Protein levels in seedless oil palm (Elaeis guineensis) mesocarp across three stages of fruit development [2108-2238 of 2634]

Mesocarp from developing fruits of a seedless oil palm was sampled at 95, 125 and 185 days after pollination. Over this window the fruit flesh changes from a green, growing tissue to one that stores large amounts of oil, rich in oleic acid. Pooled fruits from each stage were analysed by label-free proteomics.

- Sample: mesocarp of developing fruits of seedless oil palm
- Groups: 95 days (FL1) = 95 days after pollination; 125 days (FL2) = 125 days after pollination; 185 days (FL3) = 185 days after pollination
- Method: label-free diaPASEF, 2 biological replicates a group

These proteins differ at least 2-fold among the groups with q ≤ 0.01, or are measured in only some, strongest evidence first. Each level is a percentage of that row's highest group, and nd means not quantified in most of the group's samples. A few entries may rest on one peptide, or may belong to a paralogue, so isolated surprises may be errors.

- ncbi_105053198 (XP_010932581.1 prohibitin-3, mitochondrial)  95 days (FL1) = 47, 125 days (FL2) = 100, 185 days (FL3) = 86
- ncbi_105045483 (XP_010922080.1 phosphatidylinositol 3,4,5-trisphosphate 3-phosphatase and protein-tyrosine-phosphatase PTEN2A)  95 days (FL1) = 100, 125 days (FL2) = 40, 185 days (FL3) = 65
- ncbi_105056641 (XP_010937208.1 spliceosome-associated protein 130 A)  95 days (FL1) = 40, 125 days (FL2) = 43, 185 days (FL3) = 100
- ncbi_105044445 (XP_010920650.1 glutathione hydrolase 3)  95 days (FL1) = 70, 125 days (FL2) = 100, 185 days (FL3) = 42
- ncbi_105035081 (XP_010909149.1 butyrate--CoA ligase AAE11, peroxisomal)  95 days (FL1) = nd, 125 days (FL2) = 44, 185 days (FL3) = 100
- ncbi_105034921 (XP_010908557.3 serine hydroxymethyltransferase 4)  95 days (FL1) = 46, 125 days (FL2) = 47, 185 days (FL3) = 100
- ncbi_105031958 (XP_010904563.1 ras-related protein RHN1 isoform X1)  95 days (FL1) = 46, 125 days (FL2) = 63, 185 days (FL3) = 100
- ncbi_105036746 (XP_029118088.1 serine/threonine protein phosphatase 2A 59 kDa regulatory subunit B' gamma isoform)  95 days (FL1) = 100, 125 days (FL2) = 44, 185 days (FL3) = 38
- ncbi_105047779 (XP_010925154.1 trafficking protein particle complex subunit 2 isoform X1)  95 days (FL1) = 37, 125 days (FL2) = 56, 185 days (FL3) = 100
- ncbi_105056638 (XP_010937204.1 peptidyl-prolyl cis-trans isomerase NIMA-interacting 4)  95 days (FL1) = 100, 125 days (FL2) = 52, 185 days (FL3) = 35
- ncbi_105044393 (XP_010920574.1 protein IWS1 homolog 1 isoform X1)  95 days (FL1) = 100, 125 days (FL2) = 67, 185 days (FL3) = 37
- ncbi_105045931 (XP_010922676.1 regulatory-associated protein of TOR 1 isoform X1)  95 days (FL1) = 55, 125 days (FL2) = 39, 185 days (FL3) = 100
- ncbi_105036275 (XP_010910340.1 uncharacterized protein LOC105036275)  95 days (FL1) = 100, 125 days (FL2) = 38, 185 days (FL3) = 80
- ncbi_105034952 (XP_010908611.1 endoplasmic reticulum-Golgi intermediate compartment protein 3)  95 days (FL1) = 43, 125 days (FL2) = 57, 185 days (FL3) = 100
- ncbi_105047855 (XP_010925264.1 uncharacterized protein LOC105047855)  95 days (FL1) = nd, 125 days (FL2) = 42, 185 days (FL3) = 100
- ncbi_105041905 (XP_010917276.1 universal stress protein PHOS32)  95 days (FL1) = 100, 125 days (FL2) = 62, 185 days (FL3) = 40
- ncbi_105060570 (XP_010942643.1 phosphoribosylaminoimidazole-succinocarboxamide synthase, chloroplastic isoform X1)  95 days (FL1) = 42, 125 days (FL2) = 58, 185 days (FL3) = 100
- ncbi_105038573 (XP_010912722.1 22.0 kDa class IV heat shock protein)  95 days (FL1) = 45, 125 days (FL2) = 100, 185 days (FL3) = nd
- ncbi_105033970 (XP_010907269.1 phospholipase D alpha 1)  95 days (FL1) = 66, 125 days (FL2) = 47, 185 days (FL3) = 100
- ncbi_105055537 (XP_010935673.1 probable aldo-keto reductase 1)  95 days (FL1) = 100, 125 days (FL2) = 67, 185 days (FL3) = 49
- ncbi_114914306 (XP_029121130.1 RWD domain-containing protein 1-like isoform X1)  95 days (FL1) = 41, 125 days (FL2) = 92, 185 days (FL3) = 100
- ncbi_105034095 (XP_010907420.1 hydroxymethylglutaryl-CoA synthase)  95 days (FL1) = 38, 125 days (FL2) = 66, 185 days (FL3) = 100
- ncbi_105052944 (XP_010932231.1 homogentisate geranylgeranyltransferase, chloroplastic)  95 days (FL1) = nd, 125 days (FL2) = 41, 185 days (FL3) = 100
- ncbi_105054944 (XP_010934904.1 NAC domain-containing protein 14 isoform X1)  95 days (FL1) = 54, 125 days (FL2) = 100, 185 days (FL3) = 41
- ncbi_105045656 (XP_010922315.1 serine/arginine-rich SC35-like splicing factor SCL30)  95 days (FL1) = 97, 125 days (FL2) = 100, 185 days (FL3) = 41
- ncbi_105042425 (XP_019704883.1 uncharacterized protein LOC105042425 isoform X1)  95 days (FL1) = 61, 125 days (FL2) = 49, 185 days (FL3) = 100
- ncbi_105050744 (XP_010929177.1 calcineurin subunit B isoform X1)  95 days (FL1) = 100, 125 days (FL2) = 80, 185 days (FL3) = 43
- ncbi_105034165 (XP_010907515.1 L-ascorbate peroxidase, cytosolic)  95 days (FL1) = 100, 125 days (FL2) = 86, 185 days (FL3) = 46
- ncbi_105047524 (XP_010924771.1 reticulon-like protein B2)  95 days (FL1) = 48, 125 days (FL2) = 76, 185 days (FL3) = 100
- ncbi_105036725 (XP_019703230.1 multiple organellar RNA editing factor 2, chloroplastic)  95 days (FL1) = 100, 125 days (FL2) = 66, 185 days (FL3) = 39
- ncbi_105050357 (XP_010928632.1 ADP-ribosylation factor 1)  95 days (FL1) = 48, 125 days (FL2) = 48, 185 days (FL3) = 100
- ncbi_105059138 (XP_010940660.1 carbamoyl-phosphate synthase small chain, chloroplastic isoform X1)  95 days (FL1) = 45, 125 days (FL2) = 86, 185 days (FL3) = 100
- ncbi_105032916 (XP_010905802.1 probable methyltransferase PMT3)  95 days (FL1) = 44, 125 days (FL2) = 100, 185 days (FL3) = 73
- ncbi_105043765 (XP_010919758.1 nucleoside diphosphate kinase B)  95 days (FL1) = 100, 125 days (FL2) = 71, 185 days (FL3) = 43
- ncbi_105053256 (XP_010932656.1 phosphoserine aminotransferase 2, chloroplastic)  95 days (FL1) = 50, 125 days (FL2) = 46, 185 days (FL3) = 100
- ncbi_105039060 (XP_010913344.1 uncharacterized protein LOC105039060)  95 days (FL1) = 44, 125 days (FL2) = 79, 185 days (FL3) = 100
- ncbi_105032474 (XP_010905232.2 tRNA pseudouridine synthase A)  95 days (FL1) = 55, 125 days (FL2) = 47, 185 days (FL3) = 100
- ncbi_105034280 (XP_010907667.1 40S ribosomal protein S19)  95 days (FL1) = 100, 125 days (FL2) = 90, 185 days (FL3) = 50
- ncbi_105043311 (XP_019705755.2 probable polygalacturonase)  95 days (FL1) = 100, 125 days (FL2) = 40, 185 days (FL3) = 61
- ncbi_105041699 (XP_010916996.1 probable F-actin-capping protein subunit beta)  95 days (FL1) = 100, 125 days (FL2) = 41, 185 days (FL3) = 48
- ncbi_105032180 (XP_010904861.1 vesicle-associated protein 4-2)  95 days (FL1) = 49, 125 days (FL2) = 100, 185 days (FL3) = 44
- ncbi_105033071 (XP_029117044.1 protein IQ-DOMAIN 1 isoform X1)  95 days (FL1) = 100, 125 days (FL2) = 44, 185 days (FL3) = nd
- ncbi_105041603 (XP_029119334.1 uncharacterized protein LOC105041603 isoform X1)  95 days (FL1) = 67, 125 days (FL2) = 45, 185 days (FL3) = 100
- ncbi_105032035 (XP_010904706.1 transmembrane 9 superfamily member 7 isoform X1)  95 days (FL1) = 44, 125 days (FL2) = 100, 185 days (FL3) = 83
- ncbi_105032998 (XP_010905910.1 uncharacterized protein LOC105032998 isoform X1)  95 days (FL1) = nd, 125 days (FL2) = 45, 185 days (FL3) = 100
- ncbi_105047697 (XP_010925045.1 myosin-17 isoform X1)  95 days (FL1) = 45, 125 days (FL2) = 69, 185 days (FL3) = 100
- ncbi_105055601 (XP_010935774.1 G-type lectin S-receptor-like serine/threonine-protein kinase SD2-2)  95 days (FL1) = 45, 125 days (FL2) = 100, 185 days (FL3) = nd
- ncbi_105043975 (XP_019705819.1 secretory carrier-associated membrane protein 4)  95 days (FL1) = 64, 125 days (FL2) = 36, 185 days (FL3) = 100
- ncbi_105059448 (XP_010941043.1 40S ribosomal protein S20-2)  95 days (FL1) = 100, 125 days (FL2) = 43, 185 days (FL3) = 40
- ncbi_105054103 (XP_010933831.1 plant UBX domain-containing protein 10)  95 days (FL1) = 42, 125 days (FL2) = 55, 185 days (FL3) = 100
- ncbi_105054062 (XP_010933758.1 SH3 domain-containing protein 2)  95 days (FL1) = 45, 125 days (FL2) = 100, 185 days (FL3) = 77
- ncbi_105032393 (XP_019701840.1 selenium-binding protein 1 isoform X1)  95 days (FL1) = 43, 125 days (FL2) = 100, 185 days (FL3) = 77
- ncbi_105043330 (XP_010919138.1 heavy metal-associated isoprenylated plant protein 39)  95 days (FL1) = 67, 125 days (FL2) = 44, 185 days (FL3) = 100
- ncbi_105056077 (XP_010936447.1 probable 6-phosphogluconolactonase 2)  95 days (FL1) = 100, 125 days (FL2) = 61, 185 days (FL3) = 42
- ncbi_105054477 (XP_010934299.1 serine/threonine protein phosphatase 2A regulatory subunit B''beta isoform X1)  95 days (FL1) = 45, 125 days (FL2) = 53, 185 days (FL3) = 100
- ncbi_105054433 (XP_010934236.1 mitochondrial import receptor subunit TOM9-2)  95 days (FL1) = 100, 125 days (FL2) = 46, 185 days (FL3) = 58
- ncbi_105058999 (XP_010940410.1 uncharacterized protein LOC105058999)  95 days (FL1) = nd, 125 days (FL2) = 36, 185 days (FL3) = 100
- ncbi_105032145 (XP_010904809.1 acyl-CoA-binding domain-containing protein 6 isoform X1)  95 days (FL1) = 48, 125 days (FL2) = 80, 185 days (FL3) = 100
- ncbi_105059380 (XP_010940960.1 protein GPR107)  95 days (FL1) = 42, 125 days (FL2) = 73, 185 days (FL3) = 100
- ncbi_105051477 (XP_010930251.1 ER membrane protein complex subunit 10)  95 days (FL1) = 68, 125 days (FL2) = 100, 185 days (FL3) = 43
- ncbi_105045846 (XP_010922570.1 flavanone 3-dioxygenase 2)  95 days (FL1) = nd, 125 days (FL2) = 38, 185 days (FL3) = 100
- ncbi_105052538 (XP_010931678.1 glyoxysomal fatty acid beta-oxidation multifunctional protein MFP-a)  95 days (FL1) = 45, 125 days (FL2) = 56, 185 days (FL3) = 100
- ncbi_105038800 (XP_010913005.1 heavy metal-associated isoprenylated plant protein 7)  95 days (FL1) = 100, 125 days (FL2) = 47, 185 days (FL3) = nd
- ncbi_105058770 (XP_029124374.1 calreticulin isoform X1)  95 days (FL1) = 62, 125 days (FL2) = 100, 185 days (FL3) = 50
- ncbi_105042098 (XP_010917498.1 asparagine synthetase [glutamine-hydrolyzing] 2 isoform X1)  95 days (FL1) = 43, 125 days (FL2) = 81, 185 days (FL3) = 100
- ncbi_105058079 (XP_010939171.1 LOW QUALITY PROTEIN: probable inactive purple acid phosphatase 2)  95 days (FL1) = 43, 125 days (FL2) = 37, 185 days (FL3) = 100
- ncbi_105048953 (XP_010926761.1 uncharacterized protein LOC105048953)  95 days (FL1) = 100, 125 days (FL2) = 49, 185 days (FL3) = 66
- ncbi_105039482 (XP_010913947.1 LOW QUALITY PROTEIN: outer envelope protein 80, chloroplastic-like)  95 days (FL1) = 45, 125 days (FL2) = 44, 185 days (FL3) = 100
- ncbi_105034225 (XP_010907582.1 protein ABSCISIC ACID-INSENSITIVE 5)  95 days (FL1) = 88, 125 days (FL2) = 100, 185 days (FL3) = 40
- ncbi_105045729 (XP_010922404.1 uncharacterized protein LOC105045729)  95 days (FL1) = 100, 125 days (FL2) = 44, 185 days (FL3) = 50
- ncbi_105034722 (XP_010908280.1 brefeldin A-inhibited guanine nucleotide-exchange protein 2)  95 days (FL1) = 48, 125 days (FL2) = 86, 185 days (FL3) = 100
- ncbi_105047607 (XP_010924904.1 uncharacterized protein LOC105047607)  95 days (FL1) = 100, 125 days (FL2) = 71, 185 days (FL3) = 41
- ncbi_105052553 (XP_010931694.1 AP-1 complex subunit sigma-1)  95 days (FL1) = nd, 125 days (FL2) = 38, 185 days (FL3) = 100
- ncbi_105033698 (XP_010906895.1 40S ribosomal protein S17)  95 days (FL1) = 100, 125 days (FL2) = 78, 185 days (FL3) = 50
- ncbi_105053988 (XP_010933652.1 uncharacterized protein LOC105053988 isoform X1)  95 days (FL1) = 100, 125 days (FL2) = 68, 185 days (FL3) = 41
- ncbi_105036025 (XP_010910062.1 probable phytol kinase 2, chloroplastic)  95 days (FL1) = 39, 125 days (FL2) = 40, 185 days (FL3) = 100
- ncbi_105033217 (XP_010906223.1 alpha-1,6-mannosyl-glycoprotein 2-beta-N-acetylglucosaminyltransferase)  95 days (FL1) = nd, 125 days (FL2) = 47, 185 days (FL3) = 100
- ncbi_105034737 (XP_010908301.1 uncharacterized protein LOC105034737)  95 days (FL1) = 41, 125 days (FL2) = 100, 185 days (FL3) = 92
- ncbi_105032996 (XP_010905908.1 inositol-3-phosphate synthase)  95 days (FL1) = 100, 125 days (FL2) = 57, 185 days (FL3) = 43
- ncbi_105051503 (XP_010930290.1 proteasome subunit beta type-7-B)  95 days (FL1) = 37, 125 days (FL2) = 60, 185 days (FL3) = 100
- ncbi_105054802 (XP_010934735.1 SNF1-related protein kinase regulatory subunit gamma-1-like)  95 days (FL1) = 100, 125 days (FL2) = 78, 185 days (FL3) = 46
- ncbi_105041640 (XP_029119355.1 probable glucan 1,3-beta-glucosidase A)  95 days (FL1) = 95, 125 days (FL2) = 41, 185 days (FL3) = 100
- ncbi_105050499 (XP_019707992.1 SURP and G-patch domain-containing protein 1-like protein)  95 days (FL1) = nd, 125 days (FL2) = 100, 185 days (FL3) = 38
- ncbi_105036351 (XP_010909429.2 chloroplastic import inner membrane translocase subunit HP30-2-like)  95 days (FL1) = 37, 125 days (FL2) = 62, 185 days (FL3) = 100
- ncbi_105039262 (XP_010913656.1 histone H4)  95 days (FL1) = 100, 125 days (FL2) = 48, 185 days (FL3) = 56
- ncbi_105049131 (XP_010926995.1 protein transport protein SEC31 homolog B isoform X1)  95 days (FL1) = 44, 125 days (FL2) = 76, 185 days (FL3) = 100
- ncbi_105032335 (XP_010905057.1 valine--tRNA ligase, chloroplastic/mitochondrial 2)  95 days (FL1) = 40, 125 days (FL2) = 77, 185 days (FL3) = 100
- ncbi_105057620 (XP_010938575.1 reactive oxygen species modulator 1)  95 days (FL1) = 100, 125 days (FL2) = 38, 185 days (FL3) = 81
- ncbi_105050396 (XP_010928696.1 probable protein phosphatase 2C 59 isoform X1)  95 days (FL1) = 100, 125 days (FL2) = 77, 185 days (FL3) = 44
- ncbi_105048494 (XP_010926113.1 probable inactive receptor kinase At1g48480)  95 days (FL1) = 100, 125 days (FL2) = 84, 185 days (FL3) = 46
- ncbi_105042831 (XP_010918473.1 ABC transporter G family member 11)  95 days (FL1) = nd, 125 days (FL2) = 100, 185 days (FL3) = 44
- ncbi_105043822 (XP_010919841.1 dynamin-related protein 1E)  95 days (FL1) = 36, 125 days (FL2) = 63, 185 days (FL3) = 100
- ncbi_105058085 (XP_010939176.1 phosphoserine phosphatase, chloroplastic isoform X1)  95 days (FL1) = 69, 125 days (FL2) = 43, 185 days (FL3) = 100
- ncbi_105058982 (XP_010940385.1 pyruvate kinase, cytosolic isozyme)  95 days (FL1) = 45, 125 days (FL2) = 75, 185 days (FL3) = 100
- ncbi_105039995 (XP_019703921.2 psbP domain-containing protein 1, chloroplastic isoform X1)  95 days (FL1) = 100, 125 days (FL2) = 94, 185 days (FL3) = 48
- ncbi_105045808 (XP_010922509.1 nuclear transcription factor Y subunit B isoform X1)  95 days (FL1) = 100, 125 days (FL2) = 97, 185 days (FL3) = 44
- ncbi_105051326 (XP_010930002.1 LOW QUALITY PROTEIN: nucleoporin nup211)  95 days (FL1) = 44, 125 days (FL2) = 52, 185 days (FL3) = 100
- ncbi_105044500 (XP_010920727.1 probable glutathione S-transferase DHAR1, cytosolic isoform X1)  95 days (FL1) = 100, 125 days (FL2) = 75, 185 days (FL3) = 49
- ncbi_105045532 (XP_019705875.1 uncharacterized protein At4g28440-like isoform X1)  95 days (FL1) = 100, 125 days (FL2) = 63, 185 days (FL3) = 41
- ncbi_105038721 (XP_019703493.1 protein transport protein Sec61 subunit alpha)  95 days (FL1) = 100, 125 days (FL2) = 46, 185 days (FL3) = 95
- ncbi_105049148 (XP_010927018.1 phospholipase A1-Igamma1, chloroplastic)  95 days (FL1) = nd, 125 days (FL2) = 37, 185 days (FL3) = 100
- ncbi_105048137 (XP_029121318.1 mitogen-activated protein kinase 1 isoform X1)  95 days (FL1) = 44, 125 days (FL2) = 76, 185 days (FL3) = 100
- ncbi_105050147 (XP_010928349.1 polyadenylate-binding protein 2 isoform X1)  95 days (FL1) = 100, 125 days (FL2) = 90, 185 days (FL3) = 48
- ncbi_105054190 (XP_010933938.1 ubiquitin fusion degradation protein 1 homolog isoform X1)  95 days (FL1) = 94, 125 days (FL2) = 100, 185 days (FL3) = 39
- ncbi_105044908 (XP_010921293.2 LOW QUALITY PROTEIN: U11/U12 small nuclear ribonucleoprotein 65 kDa protein)  95 days (FL1) = nd, 125 days (FL2) = 100, 185 days (FL3) = 48
- ncbi_105041314 (XP_010916537.1 importin-4)  95 days (FL1) = 43, 125 days (FL2) = 70, 185 days (FL3) = 100
- ncbi_105049656 (XP_010927686.1 actin-related protein 2/3 complex subunit 4 isoform X1)  95 days (FL1) = nd, 125 days (FL2) = 100, 185 days (FL3) = 47
- ncbi_105039566 (XP_010914059.1 tetraspanin-8)  95 days (FL1) = 100, 125 days (FL2) = 39, 185 days (FL3) = 63
- ncbi_105054782 (XP_010934675.1 hypersensitive-induced response protein 4 isoform X1)  95 days (FL1) = 58, 125 days (FL2) = 49, 185 days (FL3) = 100
- ncbi_105059626 (XP_010941299.1 protein NUCLEAR FUSION DEFECTIVE 4)  95 days (FL1) = nd, 125 days (FL2) = 47, 185 days (FL3) = 100
- ncbi_105057492 (XP_010938420.1 uncharacterized protein LOC105057492 isoform X1)  95 days (FL1) = 49, 125 days (FL2) = 76, 185 days (FL3) = 100
- ncbi_105055020 (XP_010935011.1 callose synthase 10)  95 days (FL1) = 66, 125 days (FL2) = 44, 185 days (FL3) = 100
- ncbi_105058678 (XP_010939980.1 RNA demethylase ALKBH10B)  95 days (FL1) = nd, 125 days (FL2) = 100, 185 days (FL3) = 47
- ncbi_105050328 (XP_010928603.1 aldehyde dehydrogenase family 2 member B7, mitochondrial)  95 days (FL1) = 49, 125 days (FL2) = 81, 185 days (FL3) = 100
- ncbi_105053680 (XP_010933237.1 PHD finger protein ING1)  95 days (FL1) = nd, 125 days (FL2) = 48, 185 days (FL3) = 100
- ncbi_105034736 (XP_029118196.1 probable phosphoribosylformylglycinamidine synthase, chloroplastic/mitochondrial)  95 days (FL1) = 46, 125 days (FL2) = 63, 185 days (FL3) = 100
- ncbi_105057785 (XP_010938781.1 amidase 1 isoform X1)  95 days (FL1) = 89, 125 days (FL2) = 100, 185 days (FL3) = 44
- ncbi_105048835 (XP_010926600.2 4-coumarate--CoA ligase-like 5 isoform X1)  95 days (FL1) = 40, 125 days (FL2) = 71, 185 days (FL3) = 100
- ncbi_105053452 (XP_010932906.1 uncharacterized protein LOC105053452)  95 days (FL1) = 100, 125 days (FL2) = 54, 185 days (FL3) = 47
- ncbi_105059035 (XP_010940470.1 probable serine/threonine-protein kinase BSK3)  95 days (FL1) = 72, 125 days (FL2) = 100, 185 days (FL3) = 38
- ncbi_105046761 (XP_010923772.1 tubulin beta chain)  95 days (FL1) = 41, 125 days (FL2) = 87, 185 days (FL3) = 100
- ncbi_105050338 (XP_029121996.1 heat shock factor-binding protein isoform X1)  95 days (FL1) = 100, 125 days (FL2) = 57, 185 days (FL3) = 40
- ncbi_105042770 (XP_010918390.1 heat shock cognate 70 kDa protein 2)  95 days (FL1) = 46, 125 days (FL2) = 41, 185 days (FL3) = 100
- ncbi_105042939 (XP_010918614.1 vacuolar protein sorting-associated protein 24 homolog 1)  95 days (FL1) = 100, 125 days (FL2) = 63, 185 days (FL3) = 43
- ncbi_105057505 (XP_010938437.1 psbP domain-containing protein 7, chloroplastic)  95 days (FL1) = 100, 125 days (FL2) = 71, 185 days (FL3) = 41
- ncbi_105040575 (XP_010915459.1 citrate synthase, glyoxysomal)  95 days (FL1) = 47, 125 days (FL2) = 56, 185 days (FL3) = 100
- ncbi_105041698 (XP_010916995.1 co-chaperone protein p23-1)  95 days (FL1) = 100, 125 days (FL2) = 66, 185 days (FL3) = 42
- ncbi_105035570 (XP_010909473.1 uncharacterized protein LOC105035570)  95 days (FL1) = 65, 125 days (FL2) = 100, 185 days (FL3) = 38
- ncbi_105049432 (XP_010927368.2 CCR4-NOT transcription complex subunit 10, partial)  95 days (FL1) = nd, 125 days (FL2) = 42, 185 days (FL3) = 100
- ncbi_105054024 (XP_010933699.1 adenine phosphoribosyltransferase 3)  95 days (FL1) = 100, 125 days (FL2) = 38, 185 days (FL3) = 47
- ncbi_105033710 (XP_010906948.1 developmentally-regulated G-protein 2)  95 days (FL1) = 45, 125 days (FL2) = 65, 185 days (FL3) = 100